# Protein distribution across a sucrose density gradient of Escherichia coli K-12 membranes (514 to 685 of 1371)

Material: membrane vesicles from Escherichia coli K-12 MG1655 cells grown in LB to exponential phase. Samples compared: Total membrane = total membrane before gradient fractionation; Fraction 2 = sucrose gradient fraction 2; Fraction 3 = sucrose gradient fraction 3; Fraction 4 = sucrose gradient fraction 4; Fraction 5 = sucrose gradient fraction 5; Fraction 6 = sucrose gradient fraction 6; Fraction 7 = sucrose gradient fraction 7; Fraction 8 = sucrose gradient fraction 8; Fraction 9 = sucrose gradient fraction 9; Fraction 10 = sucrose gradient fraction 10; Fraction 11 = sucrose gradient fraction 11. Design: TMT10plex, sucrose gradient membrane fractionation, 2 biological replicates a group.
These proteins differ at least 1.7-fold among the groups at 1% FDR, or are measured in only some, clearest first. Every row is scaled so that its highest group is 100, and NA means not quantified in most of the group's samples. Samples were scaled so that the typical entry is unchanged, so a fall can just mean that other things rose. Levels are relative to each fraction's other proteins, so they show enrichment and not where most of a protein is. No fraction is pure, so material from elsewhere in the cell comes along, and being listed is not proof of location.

symbol	name	Total membrane	Fraction 2	Fraction 3	Fraction 4	Fraction 5	Fraction 6	Fraction 7	Fraction 8	Fraction 9	Fraction 10	Fraction 11
cyoA	Cytochrome bo(3) ubiquinol oxidase subunit 2	67	56	85	100	85	69	55	37	32	40	42
thiQ	Thiamine import ATP-binding protein ThiQ	61	56	79	100	81	63	54	38	34	46	49
yraQ	UPF0718 protein YraQ	64	56	83	100	86	62	57	36	33	45	34
rsxC	Ion-translocating oxidoreductase complex subunit C	52	100	88	84	71	53	43	35	33	43	41
ybbP	Uncharacterized ABC transporter permease YbbP	55	69	95	100	83	64	54	37	39	50	45
ypdB	Transcriptional regulatory protein YpdB	61	42	34	36	40	47	64	100	87	75	73
ftsW	Probable peptidoglycan glycosyltransferase FtsW	60	55	85	100	92	73	59	41	41	53	50
katE	Catalase HPII	28	100	40	32	26	22	23	28	30	36	50
yedE	Probable transporter YedE	53	75	97	100	81	62	54	38	35	45	45
ppsA	Phosphoenolpyruvate synthase	60	59	43	38	39	46	68	99	100	80	86
rluD	Ribosomal large subunit pseudouridine synthase D	40	100	56	37	31	31	34	42	51	57	64
purB	Adenylosuccinate lyase	58	53	39	47	46	54	74	100	99	75	61
hrpA	ATP-dependent RNA helicase HrpA	42	100	53	37	35	36	43	56	57	52	52
avtA	Valine--pyruvate aminotransferase	50	48	34	38	38	49	67	96	100	70	61
thyA	Thymidylate synthase	57	40	37	42	41	48	70	100	96	72	59
ihfA	Integration host factor subunit alpha	36	100	29	19	29	30	29	30	35	44	69
cusS	Sensor histidine kinase CusS	52	62	86	100	76	57	49	32	32	46	37
dsdX	D-serine transporter DsdX	49	56	78	100	78	61	47	36	28	39	42
dauA	C4-dicarboxylic acid transporter DauA	43	60	84	100	74	55	40	33	27	38	49
damX	Cell division protein DamX	54	53	80	100	81	65	52	34	32	40	38
ihfB	Integration host factor subunit beta	45	100	45	31	36	36	37	39	43	48	72
panE	2-dehydropantoate 2-reductase	57	35	31	45	49	61	75	91	100	74	66
frdD	Fumarate reductase subunit D	42	70	81	100	71	48	37	27	27	33	39
aroC	Chorismate synthase	38	100	45	24	23	22	28	28	36	34	54
bepA	Beta-barrel assembly-enhancing protease	68	43	37	46	52	62	76	98	100	83	64
ybjL	Putative transport protein YbjL	53	55	87	100	75	62	50	37	29	38	39
yhhJ	Inner membrane transport permease YhhJ	54	55	84	100	77	58	49	33	33	37	42
ynfM	Inner membrane transport protein YnfM	57	49	75	100	91	68	44	32	31	39	35
aroP	Aromatic amino acid transport protein AroP	63	63	84	100	82	61	53	36	32	40	38
dgcJ	Probable diguanylate cyclase DgcJ	59	62	89	100	84	70	56	43	41	47	49
ygaP	Thiosulfate sulfurtransferase YgaP	69	56	84	100	88	65	51	37	32	40	43
shiA	Shikimate transporter	45	62	80	100	72	58	43	33	36	37	39
nuoH	NADH-quinone oxidoreductase subunit H	50	58	87	100	78	56	45	31	25	38	37
gatZ	D-tagatose-1,6-bisphosphate aldolase subunit GatZ	62	48	40	45	47	57	74	100	91	71	62
maeA	NAD-dependent malic enzyme	60	49	34	36	40	48	68	100	99	73	80
feoB	Fe(2+) transporter FeoB	56	65	89	100	80	64	55	41	35	42	43
yedS	Putative outer membrane protein YedS	78	22	30	66	71	88	100	84	98	86	90
creC	Sensor protein CreC	54	62	84	100	76	60	48	34	33	44	43
mukF	Chromosome partition protein MukF	67	52	39	40	47	57	75	100	96	78	72
envZ	Sensor histidine kinase EnvZ	57	49	75	100	84	63	47	32	33	42	39
rpmE	Large ribosomal subunit protein bL31	41	14	15	30	26	26	34	72	58	60	100
atpH	ATP synthase subunit delta	83	94	100	99	90	59	46	34	32	40	45
yciO	Uncharacterized protein YciO	69	32	26	37	43	50	71	100	96	68	69
nhaB	Na(+)/H(+) antiporter NhaB	55	72	95	100	76	59	50	31	29	38	57
fsr	Fosmidomycin resistance protein	53	68	100	99	81	65	54	36	39	55	43
spoT	Bifunctional (p)ppGpp synthase/hydrolase SpoT	45	100	57	42	38	43	48	54	54	50	55
folE	GTP cyclohydrolase 1	42	100	48	30	34	35	40	43	42	50	55
lplT	Lysophospholipid transporter LplT	50	51	85	100	76	58	47	33	32	40	35
yidE	Putative transport protein YidE	57	63	90	100	81	63	54	39	33	42	40
add	Adenosine deaminase	78	62	35	40	41	48	73	100	96	70	78
dgcP	Diguanylate cyclase DgcP	63	36	31	45	47	51	71	100	97	72	58
ypdA	Sensor histidine kinase YpdA	50	52	80	100	77	60	47	34	32	41	40
cmoA	Carboxy-S-adenosyl-L-methionine synthase	65	48	32	41	46	53	70	98	100	65	74
gltL	Glutamate/aspartate import ATP-binding protein GltL	56	69	92	100	79	61	54	40	34	41	44
dcuC	Anaerobic C4-dicarboxylate transporter DcuC	57	54	86	100	86	65	55	37	33	43	43
malF	Maltose/maltodextrin transport system permease protein MalF	57	66	93	100	80	65	55	38	32	42	40
rplY	Large ribosomal subunit protein bL25	76	42	27	38	53	62	76	97	100	93	90
yajC	Sec translocon accessory complex subunit YajC	51	55	84	100	81	62	47	34	35	43	42
purU	Formyltetrahydrofolate deformylase	37	100	43	31	29	31	36	40	47	45	44
rcsC	Sensor histidine kinase RcsC	55	55	82	100	80	67	54	41	37	43	45
nrdA	Ribonucleoside-diphosphate reductase 1 subunit alpha	62	49	42	50	54	66	81	100	91	73	64
phoQ	Sensor protein PhoQ	57	69	89	100	82	64	51	41	37	49	49
pitA	Low-affinity inorganic phosphate transporter PitA	54	65	94	100	69	66	52	40	33	40	44
proY	Proline-specific permease ProY	54	71	94	100	85	63	51	40	38	50	45
rfbX	Putative O-antigen transporter	57	44	65	100	81	62	47	32	30	42	48
ybiT	Probable ATP-binding protein YbiT	68	43	37	49	55	66	79	100	96	81	76
katG	Catalase-peroxidase	49	100	52	42	42	43	50	56	60	54	55
pdeN	Probable cyclic di-GMP phosphodiesterase PdeN	52	54	87	100	82	63	48	32	31	40	38
rpmD	Large ribosomal subunit protein uL30	92	37	39	68	78	74	89	100	99	100	97
pyrF	Orotidine 5'-phosphate decarboxylase	79	50	30	43	51	55	81	100	96	72	58
zipA	Cell division protein ZipA	54	59	83	100	85	64	46	35	37	57	49
accC	Biotin carboxylase	57	50	39	41	42	51	70	100	97	72	63
sapD	Putrescine export system ATP-binding protein SapD	53	59	83	100	78	61	49	38	31	40	46
letB	Lipophilic envelope-spanning tunnel protein B	63	43	73	100	88	73	61	43	40	49	46
rne	Ribonuclease E	44	100	89	63	43	38	40	44	42	42	43
prfC	Peptide chain release factor RF3	67	55	43	56	59	71	91	100	100	88	87
fliL	Flagellar protein FliL	65	58	81	100	90	72	61	40	32	41	44
clpB	Chaperone protein ClpB	62	53	41	40	43	52	70	100	97	75	69
menA	1,4-dihydroxy-2-naphthoate octaprenyltransferase	49	73	88	100	82	63	48	38	39	49	45
envC	Murein hydrolase activator EnvC	55	52	77	100	89	71	53	36	36	46	47
ftsQ	Cell division protein FtsQ	65	51	81	100	92	75	60	39	37	44	44
dnaX	DNA polymerase III subunit tau	62	48	37	45	46	53	70	95	100	77	66
lnt	Apolipoprotein N-acyltransferase	62	62	91	100	86	66	59	45	39	49	45
nusA	Transcription termination/antitermination protein NusA	69	50	42	46	52	57	67	90	91	78	100
bcsB	Cyclic di-GMP-binding protein	60	60	90	100	84	68	54	39	36	45	45
pstA	Phosphate transport system permease protein PstA	60	64	86	100	83	67	58	40	36	47	46
fabZ	3-hydroxyacyl-[acyl-carrier-protein] dehydratase FabZ	47	94	54	31	31	36	42	57	66	69	100
wecF	TDP-N-acetylfucosamine:lipid II N-acetylfucosaminyltransferase	65	91	100	98	80	65	56	42	39	50	50
eno	Enolase	63	60	49	44	43	47	64	93	94	88	100
yeiB	Uncharacterized protein YeiB	52	61	87	100	77	59	47	37	38	47	41
hisP	Histidine/lysine/arginine/ornithine transport ATP-binding protein HisP	57	64	93	100	82	65	53	39	36	47	59
cydA	Cytochrome bd-I ubiquinol oxidase subunit 1	55	67	94	100	77	64	54	38	34	45	41
psuT	Putative pseudouridine transporter	46	60	98	100	70	59	41	28	31	50	43
yhbY	RNA-binding protein YhbY	41	100	34	33	30	31	34	54	55	54	72
rapA	RNA polymerase-associated protein RapA	59	48	39	41	43	51	72	99	100	73	60
fliG	Flagellar motor switch protein FliG	100	30	56	79	99	81	66	56	56	53	62
rdgC	Recombination-associated protein RdgC	40	47	31	31	34	37	38	51	53	57	100
basS	Sensor protein BasS	61	58	86	100	88	68	53	35	35	46	44
cysE	Serine acetyltransferase	56	49	35	41	41	45	69	95	100	79	79
oppB	Oligopeptide transport system permease protein OppB	61	61	92	100	85	72	62	41	35	43	42
efp	Elongation factor P	62	59	36	40	48	52	65	78	72	64	100
purC	Phosphoribosylaminoimidazole-succinocarboxamide synthase	65	51	34	41	46	52	73	100	93	64	71
ilvB	Acetolactate synthase isozyme 1 large subunit	56	39	32	39	40	46	62	100	91	65	62
rapZ	RNase adapter protein RapZ	40	100	64	51	41	40	42	43	45	45	50
ptsP	Phosphoenolpyruvate-dependent phosphotransferase system	57	49	39	43	46	54	72	99	100	79	63
rcsD	Phosphotransferase RcsD	62	58	85	100	85	69	59	44	40	50	50
cydB	Cytochrome bd-I ubiquinol oxidase subunit 2	70	63	86	100	88	69	61	44	41	54	51
cadC	Transcriptional activator CadC	60	52	79	100	87	71	58	40	37	45	49
gpmI	2,3-bisphosphoglycerate-independent phosphoglycerate mutase	64	50	41	44	49	58	76	100	92	73	70
araJ	Putative transporter AraJ	46	100	89	86	64	49	45	32	26	65	59
fliF	Flagellar M-ring protein	57	50	83	100	85	66	52	36	35	46	42
mntP	Probable manganese efflux pump MntP	58	57	80	100	86	75	51	38	34	41	50
araE	Arabinose-proton symporter	46	95	100	98	73	56	42	40	49	51	60
yejB	Inner membrane ABC transporter permease protein YejB	55	77	96	100	85	66	52	36	38	49	60
mreB	Cell shape-determining protein MreB	70	47	42	53	56	63	78	100	91	80	74
sthA	Soluble pyridine nucleotide transhydrogenase	50	40	37	37	36	44	61	100	91	69	60
pgpC	Phosphatidylglycerophosphatase C	66	61	83	100	95	77	57	38	33	46	46
rnpA	Ribonuclease P protein component	45	100	42	28	29	38	51	71	78	79	77
hemW	Heme chaperone HemW	59	49	33	43	45	56	69	92	100	70	69
marC	UPF0056 inner membrane protein MarC	52	74	84	100	81	62	51	35	34	46	44
rfbA	Glucose-1-phosphate thymidylyltransferase 1	63	44	40	50	49	56	75	100	94	75	71
trpB	Tryptophan synthase beta chain	67	41	38	42	45	51	74	96	100	70	59
purA	Adenylosuccinate synthetase	61	50	42	40	42	50	72	100	96	73	68
ppnN	Pyrimidine/purine nucleotide 5'-monophosphate nucleosidase	65	52	41	45	50	61	79	100	92	75	64
clpX	ATP-dependent Clp protease ATP-binding subunit ClpX	54	54	43	42	42	51	68	96	100	77	66
yigA	Uncharacterized protein YigA	66	42	35	44	51	58	79	100	92	67	59
gadA	Glutamate decarboxylase alpha	57	59	43	38	47	51	69	92	100	79	80
fepC	Ferric enterobactin transport ATP-binding protein FepC	63	68	87	100	83	71	58	43	39	49	55
nuoN	NADH-quinone oxidoreductase subunit N	47	62	89	100	77	54	46	29	23	32	33
pdeI	Probable cyclic di-GMP phosphodiesterase PdeI	56	62	95	100	82	67	54	37	34	42	41
ccmF	Cytochrome c-type biogenesis protein CcmF	54	60	84	100	81	66	54	41	33	46	46
rbbA	Ribosome-associated ATPase	57	66	94	100	83	64	52	41	38	48	47
dcuA	C4-dicarboxylate transporter DcuA	51	72	95	100	82	65	50	38	37	68	48
paeA	Polyamine export protein	57	62	86	100	84	66	50	35	35	45	44
letA	Lipophilic envelope-spanning tunnel protein A	56	51	79	100	83	63	50	40	34	55	46
greB	Transcription elongation factor GreB	34	100	47	39	34	30	33	41	40	39	59
gntP	High-affinity gluconate transporter	46	60	88	100	74	55	44	24	22	31	36
dxr	1-deoxy-D-xylulose 5-phosphate reductoisomerase	57	42	32	40	45	48	66	100	76	58	67
parE	DNA topoisomerase 4 subunit B	55	51	40	45	45	54	72	100	92	73	70
lysS	Lysine--tRNA ligase	61	57	44	45	49	62	76	100	96	80	71
engB	Probable GTP-binding protein EngB	50	100	48	33	38	41	45	59	67	66	73
phoR	Phosphate regulon sensor protein PhoR	59	53	81	100	85	65	51	41	36	44	43
gntU	Low-affinity gluconate transporter	56	54	95	100	87	68	54	37	35	52	40
tyrP	Tyrosine-specific transport system	35	82	55	100	66	48	37	23	22	32	35
yciK	Uncharacterized oxidoreductase YciK	75	35	28	42	47	55	75	100	94	68	59
infB	Translation initiation factor IF-2	68	63	46	42	45	54	72	100	96	89	93
fhuD	Iron(3+)-hydroxamate-binding protein FhuD	80	52	73	100	95	75	66	46	40	46	40
thiD	Hydroxymethylpyrimidine/phosphomethylpyrimidine kinase	44	100	80	47	41	38	43	47	44	45	39
surA	Chaperone SurA	84	36	32	58	61	65	78	100	94	84	78
lysP	Lysine-specific permease LysP	51	65	83	100	81	62	51	36	29	39	48
fhuC	Iron(3+)-hydroxamate import ATP-binding protein FhuC	62	52	72	100	77	62	55	47	43	50	57
yjiN	Uncharacterized protein YjiN	53	66	88	100	77	58	45	28	28	36	56
yfdI	Uncharacterized protein YfdI	51	65	91	100	73	57	50	36	34	40	45
dcrB	Inner membrane lipoprotein DcrB	75	74	93	100	88	77	66	50	39	41	42
ratB	UPF0125 protein RatB	100	80	78	91	91	71	59	50	38	54	68
acuI	Probable acrylyl-CoA reductase AcuI	66	44	42	48	49	56	73	100	95	75	72
rsxD	Ion-translocating oxidoreductase complex subunit D	54	60	91	100	95	72	47	24	27	40	23
malK	Maltose/maltodextrin import ATP-binding protein MalK	62	67	96	100	84	68	61	46	41	48	49
ybgC	Acyl-CoA thioester hydrolase YbgC	69	58	39	48	47	50	77	100	99	91	78
yobD	UPF0266 membrane protein YobD	69	65	90	100	98	87	69	45	40	53	51
rpsS	Small ribosomal subunit protein uS19	49	100	36	32	33	34	40	50	53	55	59
lepB	Signal peptidase I	63	65	90	100	86	69	61	47	43	51	48
trpS	Tryptophan--tRNA ligase	69	57	41	49	53	60	79	95	100	85	84
artP	Arginine transport ATP-binding protein ArtP	73	61	81	100	96	78	64	51	37	49	54
iscS	Cysteine desulfurase IscS	66	64	44	47	50	60	80	100	91	76	71
hemH	Ferrochelatase	76	89	100	94	74	57	53	36	35	46	56
mdtA	Multidrug resistance protein MdtA	61	59	86	100	85	71	61	48	41	49	48
ybbJ	Inner membrane protein YbbJ	44	60	74	100	75	54	44	28	28	39	42
pstB	Phosphate import ATP-binding protein PstB	68	67	93	100	88	71	59	48	39	47	50
dppD	Dipeptide transport ATP-binding protein DppD	58	70	88	100	82	63	55	41	37	48	45
tufA	Elongation factor Tu 1	60	51	41	44	44	51	67	100	98	77	79
ampG	Anhydromuropeptide permease	55	61	84	100	82	63	52	39	38	47	47